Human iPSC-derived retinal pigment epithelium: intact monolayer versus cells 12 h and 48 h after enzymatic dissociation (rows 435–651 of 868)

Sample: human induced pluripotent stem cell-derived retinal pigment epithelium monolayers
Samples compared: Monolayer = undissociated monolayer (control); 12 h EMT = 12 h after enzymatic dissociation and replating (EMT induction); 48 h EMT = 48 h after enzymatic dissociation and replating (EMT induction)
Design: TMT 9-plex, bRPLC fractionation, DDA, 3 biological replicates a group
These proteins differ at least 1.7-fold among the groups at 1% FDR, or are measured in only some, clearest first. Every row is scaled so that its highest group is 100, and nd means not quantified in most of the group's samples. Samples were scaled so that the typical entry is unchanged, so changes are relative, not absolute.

| Gene | Accession | Protein | Monolayer | 12 h EMT | 48 h EMT |
| --- | --- | --- | --- | --- | --- |
| PIN4 | Q9Y237 | Peptidyl-prolyl cis-trans isomerase NIMA-interacting 4 | 48 | 59 | 100 |
| TNIK | Q9UKE5 | TRAF2 and NCK-interacting protein kinase | 49 | 60 | 100 |
| CASQ2 | O14958 | Calsequestrin-2 | 100 | 48 | 47 |
| OSTM1 | Q86WC4 | Osteopetrosis-associated transmembrane protein 1 | 100 | 65 | 47 |
| HVCN1 | Q96D96 | Voltage-gated hydrogen channel 1 | 100 | 65 | 49 |
| PRDM16 | Q9HAZ2 | Histone-lysine N-methyltransferase PRDM16 | 100 | 49 | 49 |
| FLNC | Q14315 | Filamin-C | 50 | 100 | 97 |
| TOE1 | Q96GM8 | Target of EGR1 protein 1 | 49 | 80 | 100 |
| FABP4 | P15090 | Fatty acid-binding protein, adipocyte | 49 | 100 | 72 |
| LRP2 | P98164 | Low-density lipoprotein receptor-related protein 2 | 100 | 62 | 49 |
| GM2A | P17900 | Ganglioside GM2 activator | 100 | 81 | 50 |
| ARFGEF3 | Q5TH69 | Brefeldin A-inhibited guanine nucleotide-exchange protein 3 | 83 | 50 | 100 |
| HS3ST3B1/HS3ST3A1 | Q9Y662 | Heparan sulfate glucosamine 3-O-sulfotransferase 3B1 | 100 | 43 | 53 |
| SCPEP1 | Q9HB40 | Retinoid-inducible serine carboxypeptidase | 100 | 68 | 50 |
| GPM6B | Q13491 | Neuronal membrane glycoprotein M6-b | 100 | 47 | 51 |
| LAD1 | O00515 | Ladinin-1 | 100 | 64 | 45 |
| FSTL3 | O95633 | Follistatin-related protein 3 | 50 | 100 | 93 |
| MAP1B | P46821 | Microtubule-associated protein 1B | 50 | 69 | 100 |
| ATRN | O75882 | Attractin | 100 | 64 | 50 |
| TIMELESS | Q9UNS1 | Protein timeless homolog | 47 | 48 | 100 |
| SGK3 | Q96BR1 | Serine/threonine-protein kinase Sgk3 | 100 | 70 | 50 |
| NAP1L1 | P55209 | Nucleosome assembly protein 1-like 1 | 50 | 75 | 100 |
| UBE2J1 | Q9Y385 | Ubiquitin-conjugating enzyme E2 J1 | 49 | 100 | 99 |
| FHL2 | Q14192 | Four and a half LIM domains protein 2 | 48 | 87 | 100 |
| MKLN1 | Q9UL63 | Muskelin | 44 | 100 | 65 |
| GAS2 | O43903 | Growth arrest-specific protein 2 | 100 | 66 | 43 |
| MYL11 | Q96A32 | Myosin regulatory light chain 11 | 100 | 48 | 46 |
| PSME3 | P61289 | Proteasome activator complex subunit 3 | 51 | 83 | 100 |
| NIBAN2 | Q96TA1 | Protein Niban 2 | 50 | 82 | 100 |
| NASP | P49321 | Nuclear autoantigenic sperm protein | 50 | 62 | 100 |
| CGNL1 | Q0VF96 | Cingulin-like protein 1 | 73 | 50 | 100 |
| ENO3 | P13929 | Beta-enolase | 100 | 70 | 46 |
| ACLY | P53396 | ATP-citrate synthase | 51 | 56 | 100 |
| SLC35F6 | Q8N357 | Solute carrier family 35 member F6 | 100 | 70 | 50 |
| CTSF | Q9UBX1 | Cathepsin F | 100 | 53 | 51 |
| ZFAND6 | Q6FIF0 | AN1-type zinc finger protein 6 | 50 | 76 | 100 |
| ADAMTS1 | Q9UHI8 | A disintegrin and metalloproteinase with thrombospondin motifs 1 | 100 | 61 | 47 |
| SELENBP1 | Q13228 | Methanethiol oxidase | 100 | 80 | 51 |
| EIF4A1 | P60842 | Eukaryotic initiation factor 4A-I | 51 | 86 | 100 |
| PLEKHA6 | Q9Y2H5 | Pleckstrin homology domain-containing family A member 6 | 100 | 63 | 50 |
| RNF149 | Q8NC42 | E3 ubiquitin-protein ligase RNF149 | 100 | 64 | 42 |
| BST2 | Q10589 | Bone marrow stromal antigen 2 | 100 | 74 | 43 |
| PLBD1 | Q6P4A8 | Phospholipase B-like 1 | 100 | 72 | 50 |
| PPP1R18 | Q6NYC8 | Phostensin | 51 | 67 | 100 |
| LIG1 | P18858 | DNA ligase 1 | 51 | 52 | 100 |
| FDPS | P14324 | Farnesyl pyrophosphate synthase | 52 | 53 | 100 |
| ERF | P50548 | ETS domain-containing transcription factor ERF | 100 | 48 | 51 |
| IGFBP7 | Q16270 | Insulin-like growth factor-binding protein 7 | 100 | 51 | 56 |
| AXL | P30530 | Tyrosine-protein kinase receptor UFO | 50 | 86 | 100 |
| NOLC1 | Q14978 | Nucleolar and coiled-body phosphoprotein 1 | 52 | 100 | 98 |
| ECE1 | P42892 | Endothelin-converting enzyme 1 | 51 | 78 | 100 |
| NOP53 | Q9NZM5 | Ribosome biogenesis protein NOP53 | 46 | 100 | 79 |
| USP54 | Q70EL1 | Ubiquitin carboxyl-terminal hydrolase 54 | 60 | 48 | 100 |
| PLAT | P00750 | Tissue-type plasminogen activator | 49 | 74 | 100 |
| RPL22L1 | Q6P5R6 | Ribosomal protein eL22-like | 44 | 52 | 100 |
| CKAP2 | Q8WWK9 | Cytoskeleton-associated protein 2 | 46 | 51 | 100 |
| PTPRS | Q13332 | Receptor-type tyrosine-protein phosphatase S | 100 | 51 | 55 |
| AMOTL2 | Q9Y2J4 | Angiomotin-like protein 2 | 51 | 100 | 89 |
| TAF1 | P21675 | Transcription initiation factor TFIID subunit 1 | 100 | 49 | 41 |
| GGT5 | P36269 | Glutathione hydrolase 5 proenzyme | 100 | 69 | 48 |
| AQP1 | P29972 | Aquaporin-1 | 100 | 97 | 49 |
| LRRN1 | Q6UXK5 | Leucine-rich repeat neuronal protein 1 | 100 | 51 | 72 |
| VRK1 | Q99986 | Serine/threonine-protein kinase VRK1 | 52 | 58 | 100 |
| G3BP1 | Q13283 | Ras GTPase-activating protein-binding protein 1 | 51 | 80 | 100 |
| GALNT12 | Q8IXK2 | Polypeptide N-acetylgalactosaminyltransferase 12 | 52 | 54 | 100 |
| YBX1 | P67809 | Y-box-binding protein 1 | 51 | 79 | 100 |
| DNASE2 | O00115 | Deoxyribonuclease-2-alpha | 100 | 67 | 50 |
| PDGFRL | Q15198 | Platelet-derived growth factor receptor-like protein | 100 | 48 | 60 |
| MVD | P53602 | Diphosphomevalonate decarboxylase | 52 | 57 | 100 |
| OGFRL1 | Q5TC84 | Opioid growth factor receptor-like protein 1 | 48 | 72 | 100 |
| CHEK2 | O96017 | Serine/threonine-protein kinase Chk2 | 49 | 57 | 100 |
| AHNAK | Q09666 | Neuroblast differentiation-associated protein AHNAK | 52 | 65 | 100 |
| AKAP7 | Q9P0M2 | A-kinase anchor protein 7 isoform gamma | 100 | 70 | 42 |
| GJC1 | P36383 | Gap junction gamma-1 protein | 47 | 100 | 89 |
| ARHGAP33 | O14559 | Rho GTPase-activating protein 33 | 50 | 100 | 44 |
| NTN3/NTN1 | O00634 | Netrin-3 | 100 | 57 | 49 |
| VASP | P50552 | Vasodilator-stimulated phosphoprotein | 52 | 88 | 100 |
| METTL1 | Q9UBP6 | tRNA (guanine-N(7)-)-methyltransferase | 52 | 89 | 100 |
| SPNS1 | Q9H2V7 | Protein spinster homolog 1 | 100 | 71 | 52 |
| SH2D5 | Q6ZV89 | SH2 domain-containing protein 5 | 50 | 96 | 100 |
| SLC4A10/SLC4A8 | Q6U841 | Sodium-driven chloride bicarbonate exchanger | 100 | 59 | 52 |
| PPT1 | P50897 | Palmitoyl-protein thioesterase 1 | 100 | 65 | 52 |
| GGT1/GGT3P/GGT2P | P19440 | Glutathione hydrolase 1 proenzyme | 100 | 65 | 52 |
| PMEL | P40967 | Melanocyte protein PMEL | 100 | 69 | 51 |
| PCP4 | P48539 | Calmodulin regulator protein PCP4 | 100 | 68 | 44 |
| DPP7 | Q9UHL4 | Dipeptidyl peptidase 2 | 100 | 82 | 52 |
| DAB2 | P98082 | Disabled homolog 2 | 53 | 92 | 100 |
| TSPAN10 | Q9H1Z9 | Tetraspanin-10 | 100 | 66 | 52 |
| CTSV | O60911 | Cathepsin L2 | 100 | 65 | 52 |
| PTPRZ1 | P23471 | Receptor-type tyrosine-protein phosphatase zeta | 100 | 54 | 51 |
| EHD3 | Q9NZN3 | EH domain-containing protein 3 | 100 | 68 | 52 |
| ABCB9 | Q9NP78 | ABC-type oligopeptide transporter ABCB9 | 100 | 69 | 52 |
| CRYBG1 | Q9Y4K1 | Beta/gamma crystallin domain-containing protein 1 | 100 | 72 | 52 |
| KREMEN1 | Q96MU8 | Kremen protein 1 | 100 | 54 | 49 |
| MPP2 | Q14168 | MAGUK p55 subfamily member 2 | 100 | 65 | 52 |
| PVR | P15151 | Poliovirus receptor | 52 | 79 | 100 |
| HSPH1 | Q92598 | Heat shock protein 105 kDa | 52 | 81 | 100 |
| NOP16 | Q9Y3C1 | Nucleolar protein 16 | 53 | 100 | 90 |
| GNG7 | O60262 | Guanine nucleotide-binding protein G(I)/G(S)/G(O) subunit gamma-7 | 100 | 83 | 46 |
| GALNT2 | Q10471 | Polypeptide N-acetylgalactosaminyltransferase 2 | 52 | 66 | 100 |
| TUBB4A | P04350 | Tubulin beta-4A chain | 100 | 75 | 52 |
| PCBP4 | P57723 | Poly(rC)-binding protein 4 | 100 | 53 | 60 |
| BMS1 | Q14692 | Ribosome biogenesis protein BMS1 homolog | 52 | 81 | 100 |
| UNC5B | Q8IZJ1 | Netrin receptor UNC5B | 100 | 62 | 48 |
| CLIC1 | O00299 | Chloride intracellular channel protein 1 | 52 | 75 | 100 |
| TMSB4X | P62328 | Thymosin beta-4 | 48 | 39 | 100 |
| CTSK | P43235 | Cathepsin K | 100 | 60 | 49 |
| TSPAN2 | O60636 | Tetraspanin-2 | 100 | 60 | 50 |
| TMOD1 | P28289 | Tropomodulin-1 | 100 | 77 | 52 |
| CALML4 | Q96GE6 | Calmodulin-like protein 4 | 100 | 81 | 53 |
| NUDT1 | P36639 | Oxidized purine nucleoside triphosphate hydrolase | 58 | 51 | 100 |
| RECK | O95980 | Reversion-inducing cysteine-rich protein with Kazal motifs | 100 | 48 | 65 |
| PWP1 | Q13610 | Periodic tryptophan protein 1 homolog | 46 | 73 | 100 |
| STC2 | O76061 | Stanniocalcin-2 | 100 | 53 | 63 |
| INSR | P06213 | Insulin receptor | 100 | 59 | 53 |
| TFB2M | Q9H5Q4 | Dimethyladenosine transferase 2, mitochondrial | 53 | 97 | 100 |
| GDF11 | O95390 | Growth/differentiation factor 11 | 100 | 47 | 48 |
| TMEM38A | Q9H6F2 | Trimeric intracellular cation channel type A | 100 | 85 | 49 |
| ARHGEF10 | O15013 | Rho guanine nucleotide exchange factor 10 | 53 | 60 | 100 |
| LAMP2 | P13473 | Lysosome-associated membrane glycoprotein 2 | 100 | 76 | 52 |
| FTL | P02792 | Ferritin light chain | 100 | 70 | 53 |
| LMCD1 | Q9NZU5 | LIM and cysteine-rich domains protein 1 | 53 | 100 | 77 |
| COLEC12 | Q5KU26 | Collectin-12 | 100 | 54 | 56 |
| OGFOD1 | Q8N543 | Prolyl 3-hydroxylase OGFOD1 | 53 | 100 | 82 |
| KPNA4 | O00629 | Importin subunit alpha-3 | 53 | 100 | 88 |
| TSPAN7 | P41732 | Tetraspanin-7 | 100 | 80 | 53 |
| LTV1 | Q96GA3 | Protein LTV1 homolog | 53 | 100 | 92 |
| NPC2 | P61916 | NPC intracellular cholesterol transporter 2 | 100 | 75 | 52 |
| PNO1 | Q9NRX1 | RNA-binding protein PNO1 | 50 | 100 | 92 |
| GNPTG | Q9UJJ9 | N-acetylglucosamine-1-phosphotransferase subunit gamma | 52 | 94 | 100 |
| DAAM2 | Q86T65 | Disheveled-associated activator of morphogenesis 2 | 100 | 54 | 56 |
| SLC6A15 | Q9H2J7 | Sodium-dependent neutral amino acid transporter B(0)AT2 | 100 | 56 | 54 |
| ADAMTS7 | Q9UKP4 | A disintegrin and metalloproteinase with thrombospondin motifs 7 | 100 | 47 | 60 |
| MXRA7 | P84157 | Matrix-remodeling-associated protein 7 | 100 | 68 | 49 |
| CCDC80 | Q76M96 | Coiled-coil domain-containing protein 80 | 100 | 54 | 99 |
| CSE1L | P55060 | Exportin-2 | 53 | 61 | 100 |
| FAAH | O00519 | Fatty-acid amide hydrolase 1 | 100 | 70 | 53 |
| WDR46 | O15213 | WD repeat-containing protein 46 | 54 | 93 | 100 |
| EEF2 | P13639 | Elongation factor 2 | 54 | 98 | 100 |
| CFH | P08603 | Complement factor H | 100 | 51 | 60 |
| GALNT7 | Q86SF2 | N-acetylgalactosaminyltransferase 7 | 56 | 54 | 100 |
| DCT | P40126 | L-dopachrome tautomerase | 100 | 83 | 53 |
| MTSS1 | O43312 | Protein MTSS 1 | 100 | 69 | 50 |
| DBN1 | Q16643 | Drebrin | 53 | 70 | 100 |
| ZNF304/ZNF134 | Q9HCX3 | Zinc finger protein 304 | 100 | 26 | 34 |
| PANK3 | Q9H999 | Pantothenate kinase 3 | 53 | 100 | 88 |
| CREG1 | O75629 | Protein CREG1 | 100 | 63 | 53 |
| JAK1 | P23458 | Tyrosine-protein kinase JAK1 | 53 | 100 | 76 |
| TGFB2 | P61812 | Transforming growth factor beta-2 proprotein | 100 | 82 | 54 |
| SERPINB1 | P30740 | Leukocyte elastase inhibitor | 100 | 72 | 49 |
| NID1 | P14543 | Nidogen-1 | 50 | 100 | 70 |
| NCEH1 | Q6PIU2 | Neutral cholesterol ester hydrolase 1 | 55 | 99 | 100 |
| MAP6 | Q96JE9 | Microtubule-associated protein 6 | 100 | 69 | 47 |
| PRDX4 | Q13162 | Peroxiredoxin-4 | 100 | 67 | 53 |
| FADS2 | O95864 | Acyl-CoA 6-desaturase | 70 | 54 | 100 |
| RHOB | P62745 | Rho-related GTP-binding protein RhoB | 100 | 84 | 53 |
| RPS19BP1 | Q86WX3 | Active regulator of SIRT1 | 54 | 85 | 100 |
| MTHFD2L | Q9H903 | Bifunctional methylenetetrahydrofolate dehydrogenase/cyclohydrolase 2, mitochondrial | 51 | 99 | 100 |
| EDF1 | O60869 | Endothelial differentiation-related factor 1 | 53 | 81 | 100 |
| RSL1D1 | O76021 | Ribosomal L1 domain-containing protein 1 | 54 | 97 | 100 |
| EIF5A/EIF5AL1 | P63241 | Eukaryotic translation initiation factor 5A-1 | 54 | 73 | 100 |
| MFGE8 | Q08431 | Lactadherin | 100 | 54 | 60 |
| ARHGEF37 | A1IGU5 | Rho guanine nucleotide exchange factor 37 | 100 | 73 | 53 |
| JUP | P14923 | Junction plakoglobin | 76 | 53 | 100 |
| UBE2H | P62256 | Ubiquitin-conjugating enzyme E2 H | 55 | 94 | 100 |
| GAS6 | Q14393 | Growth arrest-specific protein 6 | 100 | 51 | 59 |
| IGSF8 | Q969P0 | Immunoglobulin superfamily member 8 | 100 | 54 | 75 |
| IVNS1ABP | Q9Y6Y0 | Influenza virus NS1A-binding protein | 55 | 56 | 100 |
| CD63 | P08962 | CD63 antigen | 100 | 73 | 54 |
| DNAJC9 | Q8WXX5 | DnaJ homolog subfamily C member 9 | 54 | 60 | 100 |
| ADHFE1 | Q8IWW8 | Hydroxyacid-oxoacid transhydrogenase, mitochondrial | 100 | 78 | 54 |
| SPTY2D1 | Q68D10 | Protein SPT2 homolog | 52 | 100 | 74 |
| SLC2A13 | Q96QE2 | Proton myo-inositol cotransporter | 100 | 77 | 54 |
| TAX1BP1 | Q86VP1 | Tax1-binding protein 1 | 100 | 75 | 54 |
| ZNF622 | Q969S3 | Cytoplasmic 60S subunit biogenesis factor ZNF622 | 55 | 93 | 100 |
| ATP8A1 | Q9Y2Q0 | Phospholipid-transporting ATPase IA | 100 | 72 | 54 |
| EIF4G1 | Q04637 | Eukaryotic translation initiation factor 4 gamma 1 | 54 | 81 | 100 |
| SOAT1 | P35610 | Sterol O-acyltransferase 1 | 55 | 91 | 100 |
| PSAP | P07602 | Prosaposin | 100 | 60 | 54 |
| DNAJC7 | Q99615 | DnaJ homolog subfamily C member 7 | 54 | 79 | 100 |
| PROSER2 | Q86WR7 | Proline and serine-rich protein 2 | 52 | 100 | 79 |
| ADCK1 | Q86TW2 | AarF domain-containing protein kinase 1 | 80 | 55 | 100 |
| CD151 | P48509 | CD151 antigen | 59 | 55 | 100 |
| EEF2K | O00418 | Eukaryotic elongation factor 2 kinase | 84 | 46 | 100 |
| USP28 | Q96RU2 | Ubiquitin carboxyl-terminal hydrolase 28 | 69 | 52 | 100 |
| GPX4 | P36969 | Phospholipid hydroperoxide glutathione peroxidase GPX4 | 100 | 75 | 55 |
| CDH6 | P55285 | Cadherin-6 | 54 | 55 | 100 |
| CHDH | Q8NE62 | Choline dehydrogenase, mitochondrial | 100 | 71 | 54 |
| SGCB | Q16585 | Beta-sarcoglycan | 100 | 68 | 54 |
| LRRFIP1 | Q32MZ4 | Leucine-rich repeat flightless-interacting protein 1 | 55 | 100 | 92 |
| GNAZ | P19086 | Guanine nucleotide-binding protein G(z) subunit alpha | 100 | 72 | 54 |
| VEGFA | P15692 | Vascular endothelial growth factor A, long form | 100 | 53 | 50 |
| IDI1 | Q13907 | Isopentenyl-diphosphate Delta-isomerase 1 | 55 | 63 | 100 |
| MANBA | O00462 | Beta-mannosidase | 100 | 73 | 54 |
| QPRT | Q15274 | Nicotinate-nucleotide pyrophosphorylase [carboxylating] | 100 | 76 | 55 |
| NIFK | Q9BYG3 | MKI67 FHA domain-interacting nucleolar phosphoprotein | 55 | 100 | 85 |
| NAGLU | P54802 | Alpha-N-acetylglucosaminidase | 100 | 78 | 54 |
| DNTTIP2 | Q5QJE6 | Deoxynucleotidyltransferase terminal-interacting protein 2 | 55 | 91 | 100 |
| DAG1 | Q14118 | Dystroglycan 1 | 100 | 54 | 79 |
| FGFR1 | P11362 | Fibroblast growth factor receptor 1 | 55 | 100 | 62 |
| FOSB | P53539 | Protein FosB | 50 | 82 | 100 |
| CD82 | P27701 | CD82 antigen | 100 | 67 | 48 |
| NCAM1 | P13591 | Neural cell adhesion molecule 1 | 100 | 57 | 56 |
| SALL2 | Q9Y467 | Sal-like protein 2 | 87 | 51 | 100 |
| MYRF | Q9Y2G1 | Myelin regulatory factor | 100 | 55 | 59 |
| MRTO4 | Q9UKD2 | mRNA turnover protein 4 homolog | 55 | 93 | 100 |
| PIP5K1A | Q99755 | Phosphatidylinositol 4-phosphate 5-kinase type-1 alpha | 53 | 100 | 86 |
| SOD1 | P00441 | Superoxide dismutase [Cu-Zn] | 100 | 85 | 55 |
| TSPAN3 | O60637 | Tetraspanin-3 | 100 | 75 | 54 |
| EEF1B2 | P24534 | Elongation factor 1-beta | 51 | 83 | 100 |
| AP1S1 | P61966 | AP-1 complex subunit sigma-1A | 53 | 61 | 100 |
| RHOC | P08134 | Rho-related GTP-binding protein RhoC | 52 | 79 | 100 |
| ARL8A | Q96BM9 | ADP-ribosylation factor-like protein 8A | 100 | 75 | 55 |
| SEMA4G | Q9NTN9 | Semaphorin-4G | 100 | 56 | 52 |
| ADGRL3 | Q9HAR2 | Adhesion G protein-coupled receptor L3 | 100 | 60 | 56 |
| ERMN | Q8TAM6 | Ermin | 100 | 76 | 53 |
| UBR7 | Q8N806 | Putative E3 ubiquitin-protein ligase UBR7 | 55 | 69 | 100 |